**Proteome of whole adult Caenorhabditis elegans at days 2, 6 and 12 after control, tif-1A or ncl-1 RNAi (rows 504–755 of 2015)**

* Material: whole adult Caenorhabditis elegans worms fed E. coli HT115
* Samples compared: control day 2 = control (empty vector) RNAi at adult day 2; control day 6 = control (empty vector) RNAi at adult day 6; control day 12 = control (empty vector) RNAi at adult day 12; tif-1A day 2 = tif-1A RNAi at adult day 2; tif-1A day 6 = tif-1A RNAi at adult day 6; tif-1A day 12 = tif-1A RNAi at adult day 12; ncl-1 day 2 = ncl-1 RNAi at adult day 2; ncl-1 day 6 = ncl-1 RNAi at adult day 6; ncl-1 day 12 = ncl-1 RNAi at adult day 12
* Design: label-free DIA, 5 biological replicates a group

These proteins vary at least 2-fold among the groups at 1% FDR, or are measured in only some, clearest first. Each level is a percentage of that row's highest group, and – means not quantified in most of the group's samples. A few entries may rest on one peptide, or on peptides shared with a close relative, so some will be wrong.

gene	protein_id	protein_name	control day 2	control day 6	control day 12	tif-1A day 2	tif-1A day 6	tif-1A day 12	ncl-1 day 2	ncl-1 day 6	ncl-1 day 12
gcp-2.1	P91406	Glutamate carboxypeptidase 2 homolog	38	69	100	40	47	91	37	47	69
CELE_Y41D4B.11	Q95Y11	DUF1014-domain-containing protein	72	32	24	46	29	44	100	63	66
cyp-35b1	O44650	CYtochrome P450 family	–	100	33	–	58	24	–	87	23
cec-4	Q19972	Chromo domain-containing protein cec-4	24	17	84	33	34	55	100	23	89
CELE_Y62E10A.13	A0A061ACH4	Phosphoserine phosphatase	84	58	32	74	55	32	100	63	21
K12H4.7	P34528	Putative serine protease K12H4.7	100	100	20	75	80	25	56	83	20
tag-267	Q23205	Major sperm protein	57	37	27	62	52	37	100	78	88
cpl-1	O45734	Cathepsin L-like	37	67	100	33	50	85	47	60	74
Y45F10C.4	O45944	UPF0375 protein Y45F10C.4	23	45	91	18	25	47	31	56	100
hrg-1	Q21642	Heme transporter hrg-1	23	36	95	19	24	100	21	38	80
ttr-50	G5EE48	TransThyretin-Related family domain	18	10	50	17	20	22	100	21	60
C37H5.5	P91136	Nucleolar complex protein 3 homolog	57	31	23	54	46	24	100	68	75
CELE_F19F10.3	O01516	DUF4440 domain-containing protein	36	47	78	38	58	100	20	26	38
C39H7.4	Q18550	MARVEL domain-containing protein	39	50	92	54	62	100	39	39	63
lbp-6	O01812	Fatty acid-binding protein homolog 6	90	100	41	60	71	33	55	83	37
srp-7	A9Z1L1	Serpin domain-containing protein	44	75	100	42	65	91	42	61	84
CELE_F10E9.11	Q95QL6	rRNA-processing protein FYV7	68	27	18	53	25	11	100	47	37
C16C10.8	Q09464	Uncharacterized protein C16C10.8	57	36	30	57	51	39	100	85	81
pho-1	Q19076	Intestinal acid phosphatase	92	56	46	95	45	22	100	62	38
mlc-6	Q21201	Myosin Light Chain	45	69	100	49	65	94	24	37	53
CELE_Y80D3A.9	Q9U1Q8	DUF833-domain-containing protein	75	100	34	64	67	36	51	60	24
cnep-1	Q20432	CTD nuclear envelope phosphatase 1 homolog	13	43	71	42	69	100	18	42	62
ttr-17	Q9XWL1	TransThyretin-Related family domain	30	38	94	43	36	91	50	46	100
acs-19	Q18496	Acetyl-coenzyme A synthetase	95	43	28	99	55	40	100	58	16
CELE_Y50D4B.4	A0A0K3ASH9	PAW domain-containing protein	79	51	35	89	100	81	53	40	30
rps-18	O18240	Ribosomal Protein, Small subunit	100	72	50	71	45	32	82	72	51
pqn-31	H2KY72	Prion-like-(Q/N-rich)-domain-bearing protein	12	16	37	28	43	100	10	9	27
srw-83	Q9XTR6	Serpentine Receptor, class W	6	44	100	7	11	52	10	40	99
C35A11.4	O16547	Major facilitator superfamily (MFS) profile domain-containing protein	100	66	39	80	77	33	75	59	27
CELE_K10C3.5	O17944	Elongation factor-like 1	52	48	38	73	79	68	96	100	94
3E324	G5EEZ4	WD repeat-containing protein 55	37	24	29	40	40	40	77	65	100
dod-18	Q18851	Downstream Of DAF-16 (Regulated by DAF-16)	47	47	59	97	100	97	44	41	58
pno-1	O18216	RNA-binding protein pno-1	84	53	36	56	45	20	100	64	67
elo-3	P49191	Putative fatty acid elongase 3	100	64	36	95	66	33	85	60	32
scrm-1	G3MU68	SCRaMblase (Phospholipid scramblase)	16	50	84	25	47	83	32	49	100
F37C4.5	O44400	Protein F37C4.5	35	100	83	29	86	98	23	69	68
cpi-2	G5ECM9	Cystatin cpi-2	44	83	89	40	64	100	38	53	66
fat-5	G5ED44	Delta(9)-fatty-acid desaturase fat-5	46	100	20	35	66	29	22	78	19
CELE_Y47G6A.15	Q65XX4	DUF148 domain-containing protein	51	32	32	100	62	66	53	27	27
rla-2	Q9U1X9	Ribosomal protein, Large subunit, Acidic (P1)	100	58	47	82	57	38	91	59	50
nasp-1	Q17886	Protein NASP homolog 1	32	37	91	36	36	56	61	44	100
ddx-17	Q9XUW5	DEAD boX helicase homolog	98	48	52	79	52	40	100	58	66
CELE_F47B10.5	Q20505	Uncharacterized protein	13	48	58	30	97	100	9	64	47
gcst-1	Q22968	Aminomethyltransferase	92	85	53	68	66	43	95	100	64
fmo-2	G5EBJ9	Dimethylaniline monooxygenase	12	23	67	11	11	51	100	51	29
C05D11.1	P48053	Uncharacterized protein C05D11.1	38	58	100	29	28	49	39	54	95
rpl-26	Q19869	Large ribosomal subunit protein uL24	100	76	53	69	44	30	89	84	58
CELE_Y53H1B.2	G5EDV7	Slit-like 3 protein	23	36	62	22	45	51	26	50	100
htz-1	Q27511	Histone H2A.V	45	27	93	51	48	75	93	28	100
ctsa-1.1	P52717	Serine carboxypeptidase ctsa-1.1	35	53	80	38	53	100	34	41	76
Y46E12BL.2	Q965N8	Ribosomal RNA-processing protein 12-like conserved domain-containing protein	87	51	43	75	53	39	100	77	63
cyp-25a2	Q27476	CYtochrome P450 family	69	100	40	49	63	33	51	73	28
kdin-1	A0A061AD39	KiDINs220 (Vertebrate scaffold protein) homolog	54	84	100	37	54	88	51	78	94
mlcd-1	Q20048	MaLonyl CoA Decarboxylase	37	65	95	66	89	100	43	64	77
elo-2	Q9XVQ9	Long chain fatty acid elongase 2	100	63	44	80	50	26	75	56	34
acs-2	O18693	Fatty Acid CoA Synthetase family	14	5	42	28	12	100	9	17	38
CELE_Y111B2A.12	E0R7L2	WD_REPEATS_REGION domain-containing protein	40	35	32	65	59	48	100	87	71
rpl-24	O01868	Large ribosomal subunit protein eL24	100	75	50	62	41	27	87	81	52
tatn-1	Q93703	Tyrosine aminotransferase	69	26	25	100	51	–	42	15	–
CELE_Y51H7C.7	Q9N3J4	Nuclear nucleic acid-binding protein C1D	72	43	39	61	52	36	100	62	67
Y48A6B.3	Q9XXD4	Putative H/ACA ribonucleoprotein complex subunit 2-like protein	63	40	36	60	60	49	100	83	100
pmp-1	Q18597	Peroxisomal Membrane Protein related	85	84	44	87	100	54	48	60	31
grd-10	O44471	GRounDhog (Hedgehog-like family)	84	38	29	87	39	33	100	50	42
CELE_F09F7.4	Q19278	3-hydroxyisobutyryl-CoA hydrolase, mitochondrial	56	100	63	38	44	35	45	67	45
C29E4.12	Q8MNU8	Protein FMC1 homolog	96	72	42	92	61	38	100	78	47
let-767	Q09517	Very-long-chain 3-oxooacyl-coA reductase let-767	99	100	37	55	68	38	75	99	35
CELE_Y37E3.8	Q9BKU5	Large ribosomal subunit protein uL15	100	82	50	70	45	28	83	83	61
CELE_H20J04.4	Q2WF63	RNA helicase	54	26	29	50	43	32	100	79	91
ugt-50	Q22295	Putative UDP-glucuronosyltransferase ugt-50	100	81	44	53	57	27	73	70	22
lys-6	Q20968	LYSozyme	32	73	20	9	12	11	26	100	16
mrps-18C	P49404	Large ribosomal subunit protein uL3m	81	54	43	81	63	52	100	79	60
mif-2	Q18785	MIF-like protein mif-2	100	86	56	97	98	60	56	56	38
hgo-1	Q9Y041	Homogentisate 1,2-dioxygenase	71	99	57	62	100	50	51	69	34
ttr-59	H2KYJ2	TransThyretin-Related family domain	35	56	100	31	59	92	39	45	87
pqn-80	A0A0K3ARW1	Prion-like-(Q/N-rich)-domain-bearing protein	100	60	33	59	51	34	71	51	28
C54D10.5	Q18828	G-protein coupled receptors family 1 profile domain-containing protein	92	70	32	81	48	26	100	76	29
CELE_Y49E10.29	A3FPL3	Prion-like-(Q/N-rich)-domain-bearing protein	100	39	25	80	48	18	79	61	34
arrd-25	Q17624	ARRestin Domain protein	39	51	81	50	61	100	49	49	77
CELE_F17A9.5	O16215	NADH:flavin oxidoreductase/NADH oxidase N-terminal domain-containing protein	100	73	54	97	76	46	61	54	34
znf-593	Q9U239	Zinc finger protein 593 homolog	82	34	26	68	35	–	100	67	44
riok-2	Q95Q34	Serine/threonine-protein kinase RIO2	89	55	38	68	53	34	100	91	76
clec-87	Q9XVS3	C-type lectin domain-containing protein 87	40	24	96	50	46	66	78	40	100
clec-150	O44871	C-type LECtin	100	91	24	41	78	43	68	83	18
CELE_F49C12.7	Q20584	CHK kinase-like domain-containing protein	58	86	52	78	100	44	43	58	22
nex-2	Q27512	Annexin	36	50	67	44	66	100	40	52	90
ech-1.1	O17612	Enoyl-CoA Hydratase	50	67	100	16	17	–	35	61	58
CELE_F17C8.9	C0P278	Aspartate dehydrogenase domain-containing protein	90	75	34	100	87	49	53	61	30
CELE_Y75B8A.7	Q9XW58	U3 small nucleolar ribonucleoprotein protein MPP10	63	41	35	72	59	44	100	88	85
icl-1	Q10663	Bifunctional glyoxylate cycle protein	20	62	75	51	75	100	61	69	86
CELE_F23D12.11	C6KRL2	GLOBIN domain-containing protein	39	71	35	100	56	65	16	25	15
CELE_Y51H1A.2	K8ESM7	RUN domain-containing protein	31	58	100	43	80	100	38	51	86
kynu-1	Q18026	Kynureninase	55	100	40	35	89	55	24	64	34
ttr-53	Q22500	TransThyretin-Related family domain	8	11	16	–	8	80	9	14	100
tkt-1	O17759	TransKeTolase homolog	100	85	49	84	78	48	81	79	44
rpl-23A.1	P48162	Large ribosomal subunit protein uL23A	100	75	38	72	50	31	84	80	36
rpc-2	Q27492	DNA-directed RNA polymerase subunit beta	57	49	43	65	60	51	98	100	97
CELE_T09B4.8	O02158	Alanine--glyoxylate aminotransferase 2, mitochondrial	62	54	40	54	56	37	100	94	74
CELE_ZK858.7	Q94416	tRNA (adenine(58)-N(1))-methyltransferase non-catalytic subunit TRM6	51	34	32	53	54	49	100	63	85
C49A9.2	O44154	Telo_bind domain-containing protein	90	83	13	61	100	60	75	69	13
tps-1	Q7YZT6	Alpha,alpha-trehalose-phosphate synthase [UDP-forming] 1	25	47	62	85	100	90	27	47	57
mpst-3	H9G340	MercaptoPyruvate SulfurTransferase homolog	53	85	100	39	63	76	50	64	69
dlg-1	G5ECY0	Disks large homolog 1	25	27	100	43	49	89	42	30	83
F10E9.4	P34398	Uncharacterized protein F10E9.4	76	46	28	80	69	47	100	81	82
CELE_ZK430.7	Q23494	DDB1- and CUL4-associated factor 13	65	35	37	37	25	16	100	78	67
gst-42	Q18938	Probable maleylacetoacetate isomerase	95	100	48	76	87	46	63	73	34
rps-26	O45499	Small ribosomal subunit protein eS26	100	75	56	70	45	32	90	83	60
dis-3	Q17632	Probable exosome complex exonuclease RRP44	63	48	47	65	64	59	100	92	97
CELE_Y75B8A.3	Q9XW75	Carboxylesterase type B domain-containing protein	–	22	33	19	41	100	–	–	27
art-1	Q9N5Y2	Probable very-long-chain enoyl-CoA reductase art-1	100	100	46	77	89	56	77	93	38
CELE_F29C6.1	G5ECA2	TCTP domain-containing protein	81	66	43	100	75	41	50	43	32
CELE_F07A11.5	Q19133	Ribokinase	90	100	44	70	65	36	64	72	26
CELE_F49H12.5	Q9N5S7	Thioredoxin domain-containing protein	100	73	32	81	79	23	46	59	31
CELE_M57.2	Q9TYY0	Geranylgeranyl transferase type-2 subunit alpha	49	72	74	60	100	99	46	65	74
dap-3	G5EFC8	Mammalian cell Death Associated Protein related	83	59	40	79	60	46	100	80	55
CELE_F22E5.1	O16719	Uncharacterized protein	100	99	21	47	56	26	44	69	18
CELE_F07B7.2	G5ECF6	Retrotransposon protein	–	72	59	–	8	14	–	26	100
CELE_Y54H5A.1	Q9N393	Glutamate-rich WD repeat-containing protein 1	54	51	46	72	71	55	99	100	86
rps-5	P49041	Small ribosomal subunit protein uS7	100	83	56	69	49	38	84	82	58
nol-10	Q19974	NucleOLar protein	55	30	30	58	42	30	100	79	90
nap-1	Q19007	Nucleosome Assembly Protein	54	51	44	64	65	45	91	100	79
ZK686.2	P34668	Putative ATP-dependent RNA helicase ZK686.2	52	31	33	55	50	36	100	71	85
jmjd-5	Q17765	JuMonJi (Transcription factor) Domain protein	100	34	22	58	53	35	66	28	20
CELE_ZK813.7	A5HU91	Neuropeptide-Like Protein	25	31	75	27	35	100	19	32	75
pezo-1	A0A061ACU2	Piezo-type mechanosensitive ion channel component 1	43	63	100	54	68	85	54	66	96
far-2	P34383	Fatty-acid and retinol-binding protein 2	42	61	60	46	74	100	30	39	39
C05D11.5	Q11185	Putative hydroxypyruvate isomerase	65	60	32	100	91	46	94	89	39
dpf-5	Q9TYX1	Dipeptidyl Peptidase Four (IV) family	67	100	100	45	47	48	61	85	94
ads-1	O45218	Alkyldihydroxyacetonephosphate synthase	91	78	45	81	100	59	64	70	38
sdz-24	O16689	SKN-1 Dependent Zygotic transcript	67	14	–	100	50	–	41	–	–
CELE_F35D11.4	Q20034	CYTH domain-containing protein	36	39	32	84	100	67	46	53	45
itx-1	A0A078BS63	InTestinal NeureXin-like	39	59	94	62	84	100	39	49	87
rol-1	Q9NA83	ROLler: helically twisted, animals roll when moving	68	32	27	100	45	51	70	25	23
fcp-1	Q95QG8	RNA polymerase II subunit A C-terminal domain phosphatase	5	49	100	7	7	9	6	7	54
C49H3.3	Q9GYQ6	UPF0642 protein YBL028C	80	67	51	53	51	23	100	68	72
CELE_T02G5.7	Q22101	Acetyl-CoA C-acetyltransferase	96	100	52	60	68	48	87	88	44
rps-22	O17218	Ribosomal Protein, Small subunit	100	78	63	73	47	36	91	79	61
CELE_T12B3.3	Q9UAW8	GP-PDE domain-containing protein	93	98	52	65	71	47	92	100	42
toe-1	Q23495	HEAT repeat-containing protein 1 homolog	61	45	38	54	51	35	100	80	73
gad-3	Q960A1	Probable aldehyde oxidase gad-3	79	91	34	63	100	70	60	81	31
him-4	G5ED27	High Incidence of Males (Increased X chromosome loss)	45	62	92	47	58	74	45	60	100
CELE_Y52B11A.4	Q9U254	GTP-binding protein GEM	–	–	48	–	12	100	–	–	37
C04F12.5	Q9XVE8	Activin_recp domain-containing protein	35	47	43	46	91	100	29	34	29
CELE_F55F3.2	Q8MQ23	Carboxylic ester hydrolase	55	–	–	100	76	9	37	24	–
scrm-4	O62149	SCRaMblase (Phospholipid scramblase)	21	49	70	41	49	100	30	50	87
CELE_Y37D8A.19	Q9XWU9	Secreted protein	16	36	100	19	34	76	12	29	82
clec-62	O45440	C-type LECtin	13	19	100	11	16	22	10	16	17
rpoa-49	Q95X83	RNA POlymerase I (A) subunit	73	34	24	78	62	42	100	86	87
CELE_W03D8.9	O45006	Membrane transporter protein	63	35	47	100	37	8	68	25	26
grsp-4	P91207	Glycine Rich Secreted Protein	96	100	25	48	52	16	68	61	31
col-63	Q94399	COLlagen	61	25	10	100	41	29	77	31	18
pbrm-1	G5EEY5	PolyBRoMo domain containing	35	29	98	46	58	80	84	39	100
perm-1	Q22090	PERMeable eggshell	72	100	50	76	60	32	56	93	50
exl-1	O45405	Chloride intracellular channel exl-1	36	49	66	46	69	100	39	41	65
rpl-11.1	Q94300	Large ribosomal subunit protein uL5A	100	77	63	65	43	25	85	80	54
ugt-29	H2L0C9	UDP-GlucuronosylTransferase	59	75	41	47	100	89	42	56	33
C37A5.3	D3YT89	FIP (Fungus-Induced Protein) Related	–	34	53	–	23	34	14	48	100
mppa-1	Q95XN2	Mitochondrial-processing peptidase subunit alpha	71	58	56	76	53	43	100	85	75
C43H6.3	Q18587	ANK_REP_REGION domain-containing protein	50	76	100	61	83	97	43	56	75
CELE_E04F6.4	Q19056	PLD phosphodiesterase domain-containing protein	21	33	66	28	49	100	17	24	43
rpl-17	Q9BL19	Large ribosomal subunit protein uL22	100	79	56	73	46	32	84	86	60
fkb-3	O16309	Peptidyl-prolyl cis-trans isomerase	100	61	22	99	85	33	66	60	25
cbs-1	G5EFH8	Cystathionine beta-synthase cbs-1	88	51	33	100	77	42	64	43	33
cchl-1	P53703	Probable holocytochrome-c-type synthase	84	57	49	77	52	47	100	71	59
npp-21	Q5WRT9	Nuclear Pore complex Protein	22	62	92	15	21	32	21	52	100
ges-1	Q04457	Gut esterase 1	59	100	53	41	67	45	52	70	33
lec-2	Q20684	32 kDa GBP	42	52	89	51	57	100	41	48	78
spp-3	Q22336	SaPosin-like Protein family	100	64	43	64	53	51	58	49	25
CELE_K09H11.1	O01590	Acyl-CoA dehydrogenase family member 11	100	81	45	60	56	32	80	76	40
tsn-1	Q19328	Tudor Staphylococcal Nuclease homolog	100	84	59	72	59	46	89	83	49
hpo-8	O17040	Very-long-chain (3R)-3-hydroxyacyl-CoA dehydratase hpo-8	100	58	32	40	42	31	62	46	21
CELE_K02B7.3	A5Z2W7	Phage protein	30	43	71	39	38	100	37	54	84
ugt-60	P34317	Putative UDP-glucuronosyltransferase ugt-60	69	60	40	81	100	57	36	41	26
his-1	P62784	Histone H4	48	28	90	54	50	68	100	31	95
F59B2.3	P34480	N-acetylglucosamine-6-phosphate deacetylase	52	100	51	42	83	61	51	64	42
mre-11	Q23255	Double-strand break repair protein mre-11	44	42	29	78	100	53	38	36	29
oxa-1	O02207	OXA mitochondrial inner membrane insertase homolog	66	51	43	72	52	42	100	70	66
dig-1	Q09165	Mesocentin	42	67	100	57	62	96	41	51	82
mec-5	G5EFQ9	MEC-5	34	50	71	48	63	100	37	37	57
CELE_ZK792.5	Q23591	Nucleolar protein 9	62	40	34	57	55	50	100	84	97
rbd-1	Q9XU67	RBD (RNA binding domain) protein	48	26	20	46	37	27	100	79	86
nex-1	G5EEA8	Annexin	40	69	81	48	72	100	44	63	90
CELE_T23B5.4	E5QCJ3	Prokaryotic-type class I peptide chain release factors domain-containing protein	87	53	38	100	93	75	92	56	41
CELE_T03D8.6	B5BM47	Gamma-glutamyltranspeptidase 1	30	46	76	26	43	59	46	79	100
CELE_T28A11.2	A5HU97	T20D4.11-like domain-containing protein	16	56	64	21	50	100	12	21	45
nlt-1	Q23655	Non-specific lipid-transfer protein-like 1	100	90	51	75	91	57	75	70	34
ifa-1	P90901	Intermediate filament protein ifa-1	44	55	100	57	57	94	41	43	72
dhps-1	Q9XXJ0	Deoxyhypusine synthase	44	46	46	58	59	55	82	93	100
mct-6	O17328	MonoCarboxylate Transporter family	93	74	40	100	81	30	82	63	37
CELE_Y111B2A.3	Q9NEM5	Helicase sen1	86	65	48	60	45	39	100	84	69
glh-1	P34689	ATP-dependent RNA helicase glh-1	100	74	40	93	76	61	81	79	47
CELE_F56D3.1	Q20877	Apple domain-containing protein	65	21	17	100	55	16	81	19	19
aprt-1	P91455	Adenine phosphoribosyltransferase	100	82	51	93	99	81	89	72	44
C07D10.5	Q17780	PAP-associated domain-containing protein	64	89	87	41	72	100	76	89	73
hsp-110	Q05036	Heat shock protein 110	94	89	72	75	57	43	97	100	77
aagr-1	Q19004	Acid Alpha Glucosidase Relate	57	100	23	43	72	49	57	82	27
CELE_T21H3.1	H2KZV5	Fungal lipase-type domain-containing protein	62	64	33	62	100	86	25	36	23
acs-11	Q20264	Fatty Acid CoA Synthetase family	31	60	79	56	68	75	42	71	100
acdh-13	H2KYN3	Acyl CoA DeHydrogenase	95	76	55	76	54	43	100	75	62
grd-3	Q9TYW7	GRounDhog (Hedgehog-like family)	100	56	50	97	51	41	65	52	31
pgp-3	P34713	Multidrug resistance protein pgp-3	44	63	89	48	72	100	38	57	89
ttr-35	Q19694	TransThyretin-Related family domain	36	57	100	36	51	84	35	41	55
lap-1	P34629	Leucine aminopeptidase 1	95	78	56	87	100	68	65	60	46
nkcc-1	G5EEQ4	Na-K-Cl Cotransporter homolog	45	51	58	51	63	100	42	53	58
nas-20	Q22396	Zinc metalloproteinase nas-20	6	22	100	12	15	25	16	19	97
ddx-27	Q95XM9	DEAD boX helicase homolog	75	66	40	65	54	18	100	90	84
F37H8.5	O17861	GILT-like protein F37H8.5	33	66	91	42	79	100	33	51	80
sup-35	Q9XWK6	SUPpressor	100	41	13	27	23	12	47	42	22
CELE_D1054.8	Q18946	DeHydrogenases, Short chain	65	81	100	33	37	27	44	61	46
tald-1	Q966C7	Transaldolase	100	97	50	93	98	56	84	87	47
trd-1	P41842	Tetratricopeptide repeat-containing protein trd-1	48	48	53	67	65	54	86	100	99
sip-1	Q20363	Stress-induced protein 1	32	53	67	37	51	100	38	51	70
dpy-17	Q20778	Cuticle collagen dpy-17	–	–	11	3	32	5	100	–	–
C04F12.1	Q9XVF1	Piwi domain-containing protein	24	39	67	21	23	63	27	44	100
tbc-2	Q23419	TBC (Tre-2/Bub2/Cdc16) domain family	30	100	–	23	46	71	33	83	–
pqn-60	O16948	Prion-like-(Q/N-rich)-domain-bearing protein	–	21	27	25	64	100	–	–	14
C05C8.7	O16315	mannose-6-phosphate isomerase	99	71	22	100	84	29	71	60	25
acl-7	G5EFP8	ACyLtransferase-like	69	59	26	66	100	56	46	52	26
C10G8.8	H2KYP5	HABP4_PAI-RBP1 domain-containing protein	100	67	31	61	50	30	73	60	22
mesp-1	Q18282	MEiotic SPindle	35	100	56	54	19	–	89	87	57
C48B6.2	O01513	U3 small nucleolar ribonucleoprotein protein imp3	70	38	26	65	49	34	100	78	75
ttr-16	P55955	Transthyretin-like protein 16	39	38	58	49	66	100	38	38	43
CELE_Y41C4A.9	Q9U2I4	Digestive organ expansion factor homolog	56	69	46	60	49	31	100	86	95
cex-1	Q10131	Calexcitin-1	35	50	84	40	55	100	34	40	88
math-3	H2KYK5	MATH (Meprin-associated Traf homology) domain containing	94	81	60	81	53	37	100	90	64
mlc-7	Q69Z12	Myosin Light Chain	57	63	84	70	76	100	45	48	68
C05D2.8	O45136	DUF3598 domain-containing protein	65	100	51	32	63	64	55	77	34
lbp-5	O01814	Fatty acid-binding protein homolog 5	81	92	46	63	66	37	78	100	44
CELE_T24B8.4	Q22715	WH2 domain-containing protein	34	–	89	81	89	100	30	26	59
CELE_T08G11.1	Q8T3D2	Vacuolar protein sorting-associated protein 13	41	61	100	42	54	75	41	61	99
tag-340	Q19819	START domain-containing protein	12	15	100	11	8	11	12	12	16
ugt-47	Q21706	Putative UDP-glucuronosyltransferase ugt-47	100	70	24	58	59	38	75	57	30
tyms-1	Q9N588	Thymidylate synthase	67	69	100	60	42	39	66	62	85
lpd-2	Q8IG68	LiPid Depleted	54	30	29	42	34	24	100	87	83
lin-10	O17583	Protein lin-10	65	71	51	79	100	57	65	58	42
T09A5.5	P45965	Uncharacterized protein T09A5.5	14	38	100	12	10	19	14	21	68
mrpl-37	O18199	Mitochondrial Ribosomal Protein, Large	77	59	44	76	60	53	100	84	63
inx-9	Q23594	Innexin	24	50	75	33	43	100	26	65	70
glb-1	P30627	Globin-like protein	68	100	35	68	89	50	41	56	27
clec-223	O17562	C-type LECtin	27	38	59	36	49	100	41	37	40
CELE_T02D1.8	G5ECA7	DUF4440 domain-containing protein	100	91	56	86	100	69	79	73	39
T25B9.9	Q17761	6-phosphogluconate dehydrogenase, decarboxylating	92	100	61	88	100	51	70	86	44
gln-3	Q2HQL4	Glutamine synthetase	82	100	34	61	74	31	67	91	29
cdf-1	Q95QW4	Cation diffusion facilitator family protein 1	81	79	51	77	100	56	68	74	32
test-1	O44466	Vertebrate proteoglycan TESTican homolog	100	55	8	98	81	51	97	87	43
cpn-4	O44727	Calponin-homology (CH) domain-containing protein	40	30	57	50	70	100	29	26	43
ldp-1	Q9GZE9	Lipid droplet localized protein	94	86	41	88	94	55	83	100	42
CELE_F16F9.3	A8WFM7	EF-hand domain-containing protein	53	45	–	79	93	100	39	35	17
C45B2.1	Q95YC6	Neuropeptide-Like Protein	74	92	64	64	55	28	100	94	66
pinn-4	Q9NAF9	ParvulIN of Nematode	43	40	42	54	60	100	49	48	49
sod-4	P34461	Extracellular superoxide dismutase [Cu-Zn]	48	42	85	38	48	81	40	50	100
ifb-1	Q19289	Intermediate filament protein ifb-1	47	62	97	49	60	93	49	61	100
CELE_F54D5.4	Q20770	DUF19 domain-containing protein	51	100	11	29	35	12	17	74	17